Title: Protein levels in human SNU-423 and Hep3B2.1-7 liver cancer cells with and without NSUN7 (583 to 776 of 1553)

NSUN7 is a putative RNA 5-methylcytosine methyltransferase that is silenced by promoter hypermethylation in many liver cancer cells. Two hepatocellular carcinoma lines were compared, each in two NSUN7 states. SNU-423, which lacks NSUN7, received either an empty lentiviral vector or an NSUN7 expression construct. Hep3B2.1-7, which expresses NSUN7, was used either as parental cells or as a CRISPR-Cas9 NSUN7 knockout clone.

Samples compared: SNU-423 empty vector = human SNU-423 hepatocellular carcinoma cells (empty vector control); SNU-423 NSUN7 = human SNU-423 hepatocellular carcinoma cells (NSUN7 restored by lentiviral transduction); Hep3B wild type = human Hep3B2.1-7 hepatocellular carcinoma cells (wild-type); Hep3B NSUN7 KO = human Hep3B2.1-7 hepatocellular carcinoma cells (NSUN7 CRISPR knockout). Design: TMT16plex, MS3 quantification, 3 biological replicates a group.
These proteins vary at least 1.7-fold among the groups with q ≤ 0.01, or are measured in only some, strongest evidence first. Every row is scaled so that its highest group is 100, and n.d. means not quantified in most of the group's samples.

gene	protein	SNU-423 empty vector	SNU-423 NSUN7	Hep3B wild type	Hep3B NSUN7 KO
MRPL37	Large ribosomal subunit protein mL37	39	42	100	79
BAG3	BAG family molecular chaperone regulator 3	100	80	47	43
FLRT3	Leucine-rich repeat transmembrane protein FLRT3	40	33	100	88
MOXD1	DBH-like monooxygenase protein 1	89	100	42	41
HABP4	Intracellular hyaluronan-binding protein 4	78	100	42	34
PKMYT1	Membrane-associated tyrosine- and threonine-specific cdc2-inhibitory kinase	100	82	41	20
NDUFAF2	NADH dehydrogenase [ubiquinone] 1 alpha subcomplex assembly factor 2	100	95	41	42
ELF1	ETS-related transcription factor Elf-1	49	38	100	98
RNASEH2B	Ribonuclease H2 subunit B	100	57	35	29
CHKA	Choline kinase alpha	37	36	84	100
FOXO1	Forkhead box protein O1	35	37	98	100
DRG2	Developmentally-regulated GTP-binding protein 2	100	91	44	44
COX6B1	Cytochrome c oxidase subunit 6B1	39	32	100	67
PALLD	Palladin	100	100	43	40
EPB41L1	Band 4.1-like protein 1	100	74	40	26
PHYH	Phytanoyl-CoA dioxygenase, peroxisomal	41	39	100	91
UCHL3	Ubiquitin carboxyl-terminal hydrolase isozyme L3	100	95	44	42
NDRG3	Protein NDRG3	99	100	43	45
IRAK1	Interleukin-1 receptor-associated kinase 1	100	78	42	32
ITGB1	Integrin beta-1	75	100	46	37
PLEKHA7	Pleckstrin homology domain-containing family A member 7	43	49	100	98
GAMT	Guanidinoacetate N-methyltransferase	44	35	72	100
AIFM2	Ferroptosis suppressor protein 1	48	45	98	100
SKP2	S-phase kinase-associated protein 2	42	35	92	100
CNN3	Calponin-3	58	100	31	28
PKM	Pyruvate kinase PKM	96	100	48	43
IKBIP	Inhibitor of nuclear factor kappa-B kinase-interacting protein	100	86	41	29
NAT14	Probable N-acetyltransferase 14	73	100	41	33
MAGED2	Melanoma-associated antigen D2	100	85	49	35
DUT	Deoxyuridine 5'-triphosphate nucleotidohydrolase, mitochondrial	81	100	56	35
STAP2	Signal-transducing adaptor protein 2	44	47	89	100
CISD1	CDGSH iron-sulfur domain-containing protein 1	90	100	29	34
PSG9	Pregnancy-specific beta-1-glycoprotein 9	100	97	36	27
PDIA3	Protein disulfide-isomerase A3	39	37	100	97
NUDCD2	NudC domain-containing protein 2	100	96	54	45
PUSL1	tRNA pseudouridine synthase-like 1	37	44	88	100
EPPK1	Epiplakin	47	41	98	100
H1-0	Histone H1.0	24	30	95	100
MYL9	Myosin regulatory light polypeptide 9	100	80	37	36
DPYSL2	Dihydropyrimidinase-related protein 2	99	100	50	33
TRMT10A	tRNA methyltransferase 10 homolog A	38	36	100	94
OCIAD1	OCIA domain-containing protein 1	39	44	100	96
RSU1	Ras suppressor protein 1	100	98	42	42
RBMS1	RNA-binding motif, single-stranded-interacting protein 1	37	33	100	88
MTERF4	Transcription termination factor 4, mitochondrial	100	96	48	37
KLHL4	Kelch-like protein 4	100	99	28	27
ETFB	Electron transfer flavoprotein subunit beta	43	42	95	100
HEG1	Protein HEG homolog 1	100	75	30	37
PRIM2	DNA primase large subunit	95	100	42	42
ZCCHC3	Zinc finger CCHC domain-containing protein 3	41	40	100	94
CYLD	Ubiquitin carboxyl-terminal hydrolase CYLD	100	94	49	44
RBBP4	Histone-binding protein RBBP4	31	35	91	100
ANP32A	Acidic leucine-rich nuclear phosphoprotein 32 family member A	37	39	75	100
SARS2	Serine--tRNA ligase, mitochondrial	30	32	82	100
CCDC80	Coiled-coil domain-containing protein 80	86	100	43	38
SRP9	Signal recognition particle 9 kDa protein	40	43	97	100
SELENOM	Selenoprotein M	30	49	100	75
SPAG9	C-Jun-amino-terminal kinase-interacting protein 4	100	98	46	45
SGSH	N-sulphoglucosamine sulphohydrolase	41	39	100	74
GALNT1	Polypeptide N-acetylgalactosaminyltransferase 1	48	32	100	86
MAP7D1	MAP7 domain-containing protein 1	100	97	38	32
SLC25A12	Electrogenic aspartate/glutamate antiporter SLC25A12, mitochondrial	100	75	33	29
CYB5R3	NADH-cytochrome b5 reductase 3	40	50	91	100
ECE1	Endothelin-converting enzyme 1	100	90	46	42
ABHD10	Palmitoyl-protein thioesterase ABHD10, mitochondrial	46	45	100	91
PTPN1	Tyrosine-protein phosphatase non-receptor type 1	74	100	39	41
EEPD1	Endonuclease/exonuclease/phosphatase family domain-containing protein 1	44	46	94	100
COCH	Cochlin	38	28	90	100
SLC14A1	Urea transporter 1	100	84	29	36
WNK4	Serine/threonine-protein kinase WNK4	58	100	29	29
CAVIN2	Caveolae-associated protein 2	34	48	90	100
ERBB2	Receptor tyrosine-protein kinase erbB-2	100	72	36	43
FAM107B	Protein FAM107B	52	30	81	100
N4BP2	NEDD4-binding protein 2	49	36	88	100
SRGAP2	SLIT-ROBO Rho GTPase-activating protein 2	95	100	53	41
CORO1A	Coronin-1A	40	53	100	84
TSEN15	tRNA-splicing endonuclease subunit Sen15	29	35	100	71
BPHL	Serine hydrolase BPHL	43	43	100	94
ZBTB38	Zinc finger and BTB domain-containing protein 38	100	86	36	42
XPNPEP1	Xaa-Pro aminopeptidase 1	87	100	45	43
IGFBP4	Insulin-like growth factor-binding protein 4	100	84	23	25
MYL6	Myosin light polypeptide 6	47	100	21	26
UGT2A3	UDP-glucuronosyltransferase 2A3	34	47	92	100
GNA12	Guanine nucleotide-binding protein subunit alpha-12	100	86	39	33
ABHD12	Lysophosphatidylserine lipase ABHD12	93	100	51	41
CDA	Cytidine deaminase	95	100	34	23
COX6C	Cytochrome c oxidase subunit 6C	35	55	95	100
JAGN1	Protein jagunal homolog 1	37	37	100	59
ZNF185	Zinc finger protein 185	100	86	26	39
STAT6	Signal transducer and activator of transcription 6	100	83	44	37
NANS	N-acetylneuraminate-9-phosphate synthase	100	94	48	46
PDLIM7	PDZ and LIM domain protein 7	100	95	53	45
FXR2	RNA-binding protein FXR2	100	83	41	50
DBN1	Drebrin	44	43	81	100
CKAP2	Cytoskeleton-associated protein 2	100	63	30	26
EEF1B2	Elongation factor 1-beta	41	37	73	100
FZD2	Frizzled-2	88	100	42	37
PAK6	Serine/threonine-protein kinase PAK 6	37	36	67	100
P4HA1	Prolyl 4-hydroxylase subunit alpha-1	99	100	44	44
TPT1	Translationally-controlled tumor protein	98	100	40	38
PNP	Purine nucleoside phosphorylase	35	36	92	100
PDIA5	Protein disulfide-isomerase A5	45	52	100	97
DBR1	Lariat debranching enzyme	46	40	100	75
GDI1	Rab GDP dissociation inhibitor alpha	94	100	48	44
FBLIM1	Filamin-binding LIM protein 1	49	45	100	97
ARAF	Serine/threonine-protein kinase A-Raf	100	99	42	43
BCKDHA	2-oxoisovalerate dehydrogenase subunit alpha, mitochondrial	47	43	89	100
MAPRE3	Microtubule-associated protein RP/EB family member 3	100	79	32	35
SMAD3	Mothers against decapentaplegic homolog 3	58	100	37	27
IFI30	Gamma-interferon-inducible lysosomal thiol reductase	43	30	91	100
ATXN3	Ataxin-3	100	84	49	40
SEPHS2	Selenide, water dikinase 2	44	40	89	100
GLTP	Glycolipid transfer protein	100	82	42	44
LASP1	LIM and SH3 domain protein 1	100	90	48	53
NFATC2	Nuclear factor of activated T-cells, cytoplasmic 2	38	38	83	100
KCTD12	BTB/POZ domain-containing protein KCTD12	100	76	31	33
DCAF1	DDB1- and CUL4-associated factor 1	89	100	45	41
SYNC	Syncoilin	99	100	39	40
HPCAL1	Hippocalcin-like protein 1	84	100	30	32
SH3BP1	SH3 domain-binding protein 1	38	35	100	83
PHB2	Prohibitin-2	44	45	88	100
MYH10	Myosin-10	35	36	90	100
CHMP4B	Charged multivesicular body protein 4b	100	80	41	44
CAB39	Calcium-binding protein 39	97	100	49	49
DKK1	Dickkopf-related protein 1	42	44	100	72
CUL4A	Cullin-4A	49	44	91	100
RASA3	Ras GTPase-activating protein 3	100	83	41	40
DSP	Desmoplakin	47	50	100	90
GUSB	Beta-glucuronidase	46	49	100	74
ACAA2	3-ketoacyl-CoA thiolase, mitochondrial	31	39	86	100
ACIN1	Apoptotic chromatin condensation inducer in the nucleus	51	48	100	95
NEU1	Sialidase-1	47	53	95	100
ABLIM3	Actin-binding LIM protein 3	100	92	39	36
CDKN1C	Cyclin-dependent kinase inhibitor 1C	43	29	100	99
H1-2	Histone H1.2	99	100	40	51
SYDE1	Rho GTPase-activating protein SYDE1	100	85	37	34
TBC1D2B	TBC1 domain family member 2B	84	100	38	28
NIPSNAP1	Protein NipSnap homolog 1	46	42	100	96
SAMD9	Sterile alpha motif domain-containing protein 9	36	100	25	24
TTC38	Tetratricopeptide repeat protein 38	44	38	100	96
GLOD4	Glyoxalase domain-containing protein 4	49	44	98	100
GDF15	Growth/differentiation factor 15	31	33	99	100
AAMDC	Mth938 domain-containing protein	100	95	49	40
TSPAN4	Tetraspanin-4	100	98	42	40
TBC1D2	TBC1 domain family member 2A	78	100	33	37
ZNF316	Zinc finger protein 316	37	48	100	94
SS18L1	Calcium-responsive transactivator	24	45	63	100
NNMT	Nicotinamide N-methyltransferase	93	100	41	40
UBE2G1	Ubiquitin-conjugating enzyme E2 G1	56	38	88	100
SCRN2	Secernin-2	100	92	40	36
TNIP1	TNFAIP3-interacting protein 1	100	93	43	41
GPX4	Phospholipid hydroperoxide glutathione peroxidase GPX4	38	37	91	100
TSPAN14	Tetraspanin-14	100	83	38	35
RUNX2	Runt-related transcription factor 2	100	82	38	30
GATD3	Glutamine amidotransferase-like class 1 domain-containing protein 3, mitochondrial	35	42	73	100
IVD	Isovaleryl-CoA dehydrogenase, mitochondrial	50	47	100	95
HNMT	Histamine N-methyltransferase	44	35	100	88
CTSS	Cathepsin S	100	89	54	38
CHPF	Chondroitin sulfate synthase 2	100	100	42	39
SLC25A6	ADP/ATP translocase 3	59	100	43	31
MRPL15	Large ribosomal subunit protein uL15m	46	37	100	80
FGF2	Fibroblast growth factor 2	64	100	36	29
MTHFS	5-formyltetrahydrofolate cyclo-ligase	37	41	86	100
ZKSCAN1	Zinc finger protein with KRAB and SCAN domains 1	38	32	94	100
ARL6IP5	PRA1 family protein 3	100	83	56	39
CAT	Catalase	45	46	86	100
PRTFDC1	Phosphoribosyltransferase domain-containing protein 1	100	78	33	29
ESD	S-formylglutathione hydrolase	100	92	46	48
HNF1A	Hepatocyte nuclear factor 1-alpha	51	29	79	100
PRCC	Proline-rich protein PRCC	35	43	92	100
PLXNB1	Plexin-B1	46	34	100	87
ITGA2	Integrin alpha-2	90	100	55	46
SACS	Sacsin	100	98	42	38
PC	Pyruvate carboxylase, mitochondrial	58	39	100	86
OGFR	Opioid growth factor receptor	84	100	41	44
PDSS2	All trans-polyprenyl-diphosphate synthase PDSS2	46	57	97	100
CHCHD2	Coiled-coil-helix-coiled-coil-helix domain-containing protein 2	48	32	100	94
HOMER3	Homer protein homolog 3	100	100	58	44
TMT1A	Thiol S-methyltransferase TMT1A	55	33	82	100
AURKA	Aurora kinase A	44	41	98	100
METAP2	Methionine aminopeptidase 2	43	48	76	100
TBRG4	FAST kinase domain-containing protein 4	46	50	86	100
SH3BGRL3	SH3 domain-binding glutamic acid-rich-like protein 3	100	93	39	41
RAB3B	Ras-related protein Rab-3B	100	76	40	41
YIPF5	Protein YIPF5	99	100	42	38
HK2	Hexokinase-2	47	53	94	100
GDAP1	Ganglioside-induced differentiation-associated protein 1	38	43	100	95
POMP	Proteasome maturation protein	100	78	51	28
SCAF4	SR-related and CTD-associated factor 4	46	51	100	94
NSMAF	Protein FAN	95	100	43	44
MRPL32	Large ribosomal subunit protein bL32m	37	41	100	82
GINS4	DNA replication complex GINS protein SLD5	100	96	46	47
CYB5A	Cytochrome b5	39	38	87	100
IMPDH2	Inosine-5'-monophosphate dehydrogenase 2	93	100	47	41